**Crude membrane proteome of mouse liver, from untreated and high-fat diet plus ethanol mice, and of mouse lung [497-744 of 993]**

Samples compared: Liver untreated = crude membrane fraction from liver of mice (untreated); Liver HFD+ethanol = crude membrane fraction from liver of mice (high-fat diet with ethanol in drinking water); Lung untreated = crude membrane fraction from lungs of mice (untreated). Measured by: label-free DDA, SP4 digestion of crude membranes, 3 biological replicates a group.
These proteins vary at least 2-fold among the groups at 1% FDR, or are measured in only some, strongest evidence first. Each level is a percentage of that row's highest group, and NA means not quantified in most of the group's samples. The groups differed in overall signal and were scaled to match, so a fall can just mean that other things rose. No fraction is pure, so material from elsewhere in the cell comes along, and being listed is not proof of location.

gene	protein_id	protein	Liver untreated	Liver HFD+ethanol	Lung untreated
Cox6c	Q9CPQ1	Cytochrome c oxidase subunit 6C	100	83	33
H3-3a/H3c2/H3c1/…	P84244	Histone H3.3	45	19	100
Plin3	Q9DBG5	Perilipin-3	24	38	100
Flot1	O08917	Flotillin-1	35	19	100
H2ax	P27661	Histone H2AX	100	84	36
Txndc5	Q91W90	Thioredoxin domain-containing protein 5	86	100	29
Vps35	Q9EQH3	Vacuolar protein sorting-associated protein 35	21	21	100
Dstn	Q9R0P5	Destrin	37	31	100
Tapbp	Q9R233	Tapasin	26	87	100
Etnppl	Q8BWU8	Ethanolamine-phosphate phospho-lyase	100	91	30
Ywhaq	P68254	14-3-3 protein theta	23	23	100
Park7	Q99LX0	Parkinson disease protein 7 homolog	100	62	29
Atp6v1e1	P50518	V-type proton ATPase subunit E 1	24	100	82
Alcam	Q61490	CD166 antigen	24	49	100
Slc25a22	E9PY45	Mitochondrial glutamate carrier 1	100	68	22
Acot3	Q9QYR7	Acyl-coenzyme A thioesterase 3	100	26	NA
Tecr	Q9CY27	Very-long-chain enoyl-CoA reductase	100	79	31
Ddx1	Q91VR5	ATP-dependent RNA helicase DDX1	20	21	100
Rpl6	P47911	Large ribosomal subunit protein eL6	100	29	57
Ndufb4	Q9CQC7	NADH dehydrogenase [ubiquinone] 1 beta subcomplex subunit 4	100	75	30
Phb2	O35129	Prohibitin-2	100	65	33
Ppia	P17742	Peptidyl-prolyl cis-trans isomerase A	100	94	33
Adam8/Agrp	Q05910	Disintegrin and metalloproteinase domain-containing protein 8	24	60	100
Mpc2	Q9D023	Mitochondrial pyruvate carrier 2	100	92	26
Capns1	O88456	Calpain small subunit 1	22	41	100
Cdc42	P60766	Cell division control protein 42 homolog	30	41	100
Rab5c	P35278	Ras-related protein Rab-5C	27	44	100
Gpx6	Q91WR8	Glutathione peroxidase 6	100	42	24
Cplx3	Q8R1B5	Complexin-3	100	92	35
Fasn	P19096	Fatty acid synthase	100	65	34
Ndufa2	Q9CQ75	NADH dehydrogenase [ubiquinone] 1 alpha subcomplex subunit 2	100	87	35
Cyb5a	P56395	Cytochrome b5	80	100	27
Apmap	Q9D7N9	Adipocyte plasma membrane-associated protein	30	39	100
Rpsa	P14206	Small ribosomal subunit protein uS2	100	45	31
Rab10	P61027	Ras-related protein Rab-10	28	42	100
Pth1r	P41593	Parathyroid hormone/parathyroid hormone-related peptide receptor	100	68	31
Rps28	P62858	Small ribosomal subunit protein eS28	100	32	48
Rpl8	P62918	Large ribosomal subunit protein uL2	100	20	24
Ndufa13	Q9ERS2	NADH dehydrogenase [ubiquinone] 1 alpha subcomplex subunit 13	100	48	18
Pacsin2	Q9WVE8	Protein kinase C and casein kinase substrate in neurons protein 2	25	NA	100
Rps9	Q6ZWN5	Small ribosomal subunit protein uS4	56	23	100
Rap1a	P62835	Ras-related protein Rap-1A	NA	27	100
Hspa5	P20029	Endoplasmic reticulum chaperone BiP	94	100	38
Psmb10	O35955	Proteasome subunit beta type-10	24	82	100
Ugt1a9	Q62452	UDP-glucuronosyltransferase 1A9	30	100	NA
Lsp1	P19973	Lymphocyte-specific protein 1	NA	20	100
Reep6	Q9JM62	Receptor expression-enhancing protein 6	86	100	22
Nsmce1	Q9D720	Non-structural maintenance of chromosomes element 1 homolog	100	82	35
Ofd1	Q80Z25	Centriole and centriolar satellite protein OFD1	33	83	100
Mtco2	P00405	Cytochrome c oxidase subunit 2	100	89	35
Prkcsh	O08795	Glucosidase 2 subunit beta	82	100	34
Rps19	Q9CZX8	Small ribosomal subunit protein eS19	100	34	95
Cog2	Q921L5	Conserved oligomeric Golgi complex subunit 2	97	100	37
Hnrnpl	Q8R081	Heterogeneous nuclear ribonucleoprotein L	22	23	100
Ndufa5	Q9CPP6	NADH dehydrogenase [ubiquinone] 1 alpha subcomplex subunit 5	100	61	33
Adamts1	P97857	A disintegrin and metalloproteinase with thrombospondin motifs 1	100	88	35
Emc2	Q9CRD2	ER membrane protein complex subunit 2	24	38	100
Rpl7	P14148	Large ribosomal subunit protein uL30	100	32	56
Nol11	Q8BJW5	Nucleolar protein 11	100	67	34
Pon3	Q62087	Serum paraoxonase/lactonase 3	38	79	100
Rpl4	Q9D8E6	Large ribosomal subunit protein uL4	100	30	45
Papss2	O88428	Bifunctional 3'-phosphoadenosine 5'-phosphosulfate synthase 2	100	28	NA
Coq9	E9QMW4	Uncharacterized protein C16orf96 homolog	56	100	26
Mavs	Q8VCF0	Mitochondrial antiviral-signaling protein	100	84	28
Psmb9	P28076	Proteasome subunit beta type-9	30	100	28
Psmd8	Q9CX56	26S proteasome non-ATPase regulatory subunit 8	24	78	100
Eif3b	Q8JZQ9	Eukaryotic translation initiation factor 3 subunit B	100	25	55
Gimap8	Q75N62	GTPase IMAP family member 8	21	NA	100
Fis1	Q9CQ92	Mitochondrial fission 1 protein	35	42	100
Nle1	Q8VEJ4	Notchless protein homolog 1	100	86	32
Mafb	P54841	Transcription factor MafB	100	83	28
Ppp2r1a	Q76MZ3	Serine/threonine-protein phosphatase 2A 65 kDa regulatory subunit A alpha isoform	32	36	100
Gm4952	Q5FW57	Glycine N-acyltransferase-like protein	100	30	NA
Aox3	G3X982	Aldehyde oxidase 3	98	100	32
Rhot1	Q8BG51	Mitochondrial Rho GTPase 1	42	28	100
Taz	B7FAU2		29	100	NA
A1bg	Q19LI2	Alpha-1B-glycoprotein	31	NA	100
Cmpk1	Q9DBP5	UMP-CMP kinase	100	63	27
Ywhae	D6REF3	Tyrosine 3-monooxygenase/tryptophan 5-monooxygenase activation protein, epsilon polypeptide	97	100	39
Majin	Q9D992	Membrane-anchored junction protein	100	90	35
Dnaja2	Q9QYJ0	DnaJ homolog subfamily A member 2	NA	27	100
Tpd52	Q62393	Tumor protein D52	28	91	100
Rps15a	P62245	Small ribosomal subunit protein uS8	87	32	100
Pgrmc1	O55022	Membrane-associated progesterone receptor component 1	76	100	42
Psmd11	Q8BG32	26S proteasome non-ATPase regulatory subunit 11	26	55	100
Fmo1	P50285	Flavin-containing monooxygenase 1	40	57	100
Ndufaf4	Q9D1H6	NADH dehydrogenase [ubiquinone] 1 alpha subcomplex assembly factor 4	100	68	38
Psmb4	P99026	Proteasome subunit beta type-4	45	100	31
Tubb5	P99024	Tubulin beta-5 chain	47	28	100
Rab1b	Q9D1G1	Ras-related protein Rab-1B	37	45	100
Hnrnpab	Q99020	Heterogeneous nuclear ribonucleoprotein A/B	28	36	100
Snx6	Q6P8X1	Sorting nexin-6	27	49	100
Prm3	Q62100	Protamine-3	35	31	100
Vps26a	P40336	Vacuolar protein sorting-associated protein 26A	NA	31	100
Calr	P14211	Calreticulin	50	100	30
Cp	Q61147	Ceruloplasmin	26	79	100
Hnrnpu	Q8VEK3	Heterogeneous nuclear ribonucleoprotein U	51	37	100
Tuba4a	P68368	Tubulin alpha-4A chain	100	30	45
Lman1	Q9D0F3	Protein ERGIC-53	100	95	28
Rps3a	P97351	Small ribosomal subunit protein eS1	100	35	57
Mtch2	Q791V5	Mitochondrial carrier homolog 2	100	71	34
Vmp1	Q99KU0	Vacuole membrane protein 1	38	100	47
Lgals1	P16045	Galectin-1	28	40	100
Gprc6a	Q8K4Z6	G-protein coupled receptor family C group 6 member A	100	44	NA
Napa	Q9DB05	Alpha-soluble NSF attachment protein	35	73	100
Cyp3a11	Q64459	Cytochrome P450 3A11	39	100	NA
Psap	Q61207	Prosaposin	39	100	35
Tgm2	P21981	Protein-glutamine gamma-glutamyltransferase 2	30	61	100
Hp	Q61646	Haptoglobin	NA	100	31
Ywhah	P68510	14-3-3 protein eta	33	25	100
Mesp2	O08574	Mesoderm posterior protein 2	100	64	34
Ctsc	P97821	Dipeptidyl peptidase 1	37	100	27
Dad1	P61804	Dolichyl-diphosphooligosaccharide--protein glycosyltransferase subunit DAD1	26	NA	100
Rps5	P97461	Small ribosomal subunit protein uS7	100	37	98
Hpx	Q91X72	Hemopexin	35	100	53
Plxdc2	B1AY85	Plexin domain containing 2	44	33	100
Ddi2	A2ADY9	Protein DDI1 homolog 2	100	30	NA
Nkg7	Q99PA5	Protein NKG7	100	64	34
Tm9sf4	Q8BH24	Transmembrane 9 superfamily member 4	26	100	99
Hnrnpd	Q60668	Heterogeneous nuclear ribonucleoprotein D0	37	38	100
Sacm1l	Q9EP69	Phosphatidylinositol-3-phosphatase SAC1	40	56	100
Apoo	Q9DCZ4	MICOS complex subunit Mic26	NA	23	100
Aldh16a1	Q571I9	Aldehyde dehydrogenase family 16 member A1	100	90	34
Psme2	P97372	Proteasome activator complex subunit 2	40	82	100
Rps12	P63323	Small ribosomal subunit protein eS12	100	38	33
Mctp1	E9PV86	Multiple C2 and transmembrane domain-containing protein 1	100	38	NA
Slc25a20	Q9Z2Z6	Mitochondrial carnitine/acylcarnitine carrier protein	100	85	44
Rps7	P62082	Small ribosomal subunit protein eS7	100	36	48
Ndufc2	Q9CQ54	NADH dehydrogenase [ubiquinone] 1 subunit C2	100	90	35
Mpst	Q99J99	3-mercaptopyruvate sulfurtransferase	100	36	NA
Csad	Q9DBE0	Cysteine sulfinic acid decarboxylase	100	35	NA
Rpl15	Q9CZM2	Large ribosomal subunit protein eL15	100	37	69
Ferd3l	Q923Z4	Fer3-like protein	100	29	NA
Eif3a	P23116	Eukaryotic translation initiation factor 3 subunit A	90	31	100
Selenof	Q9ERR7	Selenoprotein F	29	73	100
Lman2	Q9DBH5	Vesicular integral-membrane protein VIP36	35	45	100
Purb	O35295	Transcriptional regulator protein Pur-beta	49	31	100
Fkbp8	O35465	Peptidyl-prolyl cis-trans isomerase FKBP8	100	34	41
Fmo3	P97501	Flavin-containing monooxygenase 3	100	74	38
Apoh	Q01339	Beta-2-glycoprotein 1	32	55	100
Sh3bgrl2	Q8BG73	SH3 domain-binding glutamic acid-rich-like protein 2	100	33	NA
Vgll1	Q99NC0	Transcription cofactor vestigial-like protein 1	38	100	98
Pa2g4	P50580	Proliferation-associated protein 2G4	100	32	80
Pttg1ip2	D3YUK8	PTTG1IP family member 2	100	92	45
Ociad2	Q9D8W7	OCIA domain-containing protein 2	36	61	100
Rps20	P60867	Small ribosomal subunit protein uS10	100	37	90
Rps11	P62281	Small ribosomal subunit protein uS17	100	33	46
Arpc3	Q9JM76	Actin-related protein 2/3 complex subunit 3	40	98	100
Ndufb3	Q9CQZ6	NADH dehydrogenase [ubiquinone] 1 beta subcomplex subunit 3	100	72	46
Actn4	P57780	Alpha-actinin-4	49	36	100
Steap4	Q923B6	Metalloreductase STEAP4	32	100	NA
Hbb-bs	A8DUK4	Beta-globin	46	42	100
Rpl24	Q8BP67	Large ribosomal subunit protein eL24	100	NA	34
Hsp90b1	P08113	Endoplasmin	100	99	43
Blvrb	Q923D2	Flavin reductase (NADPH)	91	100	33
Snd1	Q78PY7	Staphylococcal nuclease domain-containing protein 1	100	44	49
Uqcrb	Q9D855	Cytochrome b-c1 complex subunit 7	100	79	42
Ca2	P00920	Carbonic anhydrase 2	59	39	100
Sec31a	Q3UPL0	Protein transport protein Sec31A	100	39	88
Psmb2	Q9R1P3	Proteasome subunit beta type-2	38	76	100
Rps2	P25444	Small ribosomal subunit protein uS5	100	35	50
Arf4	P61750	ADP-ribosylation factor 4	41	57	100
Prodh2	Q8VCZ9	Hydroxyproline dehydrogenase	100	39	67
Serpinc1	P32261	Antithrombin-III	43	NA	100
Chchd3	Q9CRB9	MICOS complex subunit Mic19	100	62	36
Mtarc1	Q9CW42	Mitochondrial amidoxime-reducing component 1	100	42	NA
Ank2	S4R241	Ankyrin 2, brain	100	37	NA
Samhd1	Q60710	Deoxynucleoside triphosphate triphosphohydrolase SAMHD1	NA	33	100
Rplp0	P14869	Large ribosomal subunit protein uL10	93	43	100
Psmb6	Q60692	Proteasome subunit beta type-6	42	100	59
Cyp2c70	Q91W64	Cytochrome P450 2C70	33	100	NA
Slc25a5	P51881	ADP/ATP translocase 2	100	87	40
Comt	O88587	Catechol O-methyltransferase	77	100	45
Letm1	Q9Z2I0	Mitochondrial proton/calcium exchanger protein	100	37	60
Mat1a	Q91X83	S-adenosylmethionine synthase isoform type-1	100	37	NA
Acly	Q91V92	ATP-citrate synthase	100	66	45
Man2a1	P27046	Alpha-mannosidase 2	37	51	100
Stip1	Q60864	Stress-induced-phosphoprotein 1	71	100	37
Mbl2	P41317	Mannose-binding protein C	100	89	34
Nobox	Q8VIH1	Homeobox protein NOBOX	100	78	47
Psmd1	Q3TXS7	26S proteasome non-ATPase regulatory subunit 1	44	100	88
Ppih	Q9D868	Peptidyl-prolyl cis-trans isomerase H	79	100	41
Fermt3	Q8K1B8	Fermitin family homolog 3	NA	36	100
Vti1b	O88384	Vesicle transport through interaction with t-SNAREs homolog 1B	NA	40	100
Abcc9	P70170	ATP-binding cassette sub-family C member 9	100	97	48
Xdh	Q00519	Xanthine dehydrogenase/oxidase	36	100	54
Gfap	P03995	Glial fibrillary acidic protein	100	89	43
Map1s	Q8C052	Microtubule-associated protein 1S	100	80	37
Acad11	Q80XL6	Acyl-CoA dehydrogenase family member 11	100	35	NA
Cmbl	Q8R1G2	Carboxymethylenebutenolidase homolog	100	36	NA
Rab1a	P62821	Ras-related protein Rab-1A	42	49	100
Eef1g	Q9D8N0	Elongation factor 1-gamma	78	100	42
Tpm3	E9Q7Q3	Tropomyosin 3, gamma	43	53	100
Noto	Q5TIS6	Homeobox protein notochord	100	74	46
Dnaja1	P63037	DnaJ homolog subfamily A member 1	100	41	48
Glmp	Q9JHJ3	Glycosylated lysosomal membrane protein	43	100	57
Rps14	P62264	Small ribosomal subunit protein uS11	100	48	50
Hm13	Q9D8V0	Signal peptide peptidase	39	64	100
Slc25a11	Q9CR62	Mitochondrial 2-oxoglutarate/malate carrier protein	62	47	100
Rab8a	P55258	Ras-related protein Rab-8A	42	39	100
Pcbp2	Q61990	Poly(rC)-binding protein 2	73	44	100
Ybx1	P62960	Y-box-binding protein 1	81	42	100
Tf	Q921I1	Serotransferrin	54	100	45
Tpp1	O89023	Tripeptidyl-peptidase 1	NA	100	45
Pbld1	Q9DCG6	Phenazine biosynthesis-like domain-containing protein 1	100	43	NA
Phb1	P67778	Prohibitin 1	100	63	44
Ndufa12	Q7TMF3	NADH dehydrogenase [ubiquinone] 1 alpha subcomplex subunit 12	100	79	47
Isoc2a	P85094	Isochorismatase domain-containing protein 2A	100	50	NA
Npm1	Q61937	Nucleophosmin	44	57	100
Coasy	Q9DBL7	Bifunctional coenzyme A synthase	100	42	NA
Dhrs7b	Q99J47	Dehydrogenase/reductase SDR family member 7B	60	43	100
Anxa7	Q07076	Annexin A7	100	90	42
Bcap31	Q61335	B-cell receptor-associated protein 31	45	95	100
C3	P01027	Complement C3	70	100	49
Ky	Q8C8H8	Kyphoscoliosis peptidase	71	100	42
Hpd	P49429	4-hydroxyphenylpyruvate dioxygenase	100	44	NA
Lgals7	O54974	Galectin-7	100	44	NA
Pcyt2	Q922E4	Ethanolamine-phosphate cytidylyltransferase	100	30	NA
Psme1	P97371	Proteasome activator complex subunit 1	48	100	81
Adpgk	Q8VDL4	ADP-dependent glucokinase	NA	42	100
Ptms	Q9D0J8	Parathymosin	100	45	NA
Dnajb9	Q9QYI6	DnaJ homolog subfamily B member 9	100	43	NA
Rpl30	P62889	Large ribosomal subunit protein eL30	100	44	76
Lsm6	P62313	U6 snRNA-associated Sm-like protein LSm6	100	84	50
Sec62	Q8BU14	Translocation protein SEC62	46	84	100
Aspdh	Q9DCQ2	Aspartate dehydrogenase domain-containing protein	100	48	NA
Tpp2	Q64514	Tripeptidyl-peptidase 2	67	100	43
B2m	P01887	Beta-2-microglobulin	36	100	NA
Kpnb1	P70168	Importin subunit beta-1	48	52	100
Akr1d1	Q8VCX1	Aldo-keto reductase family 1 member D1	100	40	NA
Psmb7	P70195	Proteasome subunit beta type-7	45	100	49
Khsrp	Q3U0V1	Far upstream element-binding protein 2	100	NA	43
Idi2/Has2	Q8BFZ6	Isopentenyl-diphosphate delta-isomerase 2	57	46	100
Alad	P10518	Delta-aminolevulinic acid dehydratase	100	74	43
Rtn4r	Q99PI8	Reticulon-4 receptor	85	44	100
Anpep	P97449	Aminopeptidase N	49	100	72
Itgal	P24063	Integrin alpha-L	NA	44	100
Cimip2c	Q9DAS2	Ciliary microtubule inner protein 2C	100	33	NA
Adrm1	Q9JKV1	Proteasomal ubiquitin receptor ADRM1	47	77	100
Eef1d	P57776	Elongation factor 1-delta	86	100	48
Eif2s1	Q6ZWX6	Eukaryotic translation initiation factor 2 subunit 1	71	47	100
Ptbp1	P17225	Polypyrimidine tract-binding protein 1	62	48	100
Cyp2c37	P56654	Cytochrome P450 2C37	100	49	NA
Akr7a2	Q8CG76	Aflatoxin B1 aldehyde reductase member 2	100	47	NA
Eef2	P58252	Elongation factor 2	100	90	49
Acbd5	Q5XG73	Acyl-CoA-binding domain-containing protein 5	100	49	NA
Stx4	P70452	Syntaxin-4	49	51	100
Pah	P16331	Phenylalanine-4-hydroxylase	100	53	NA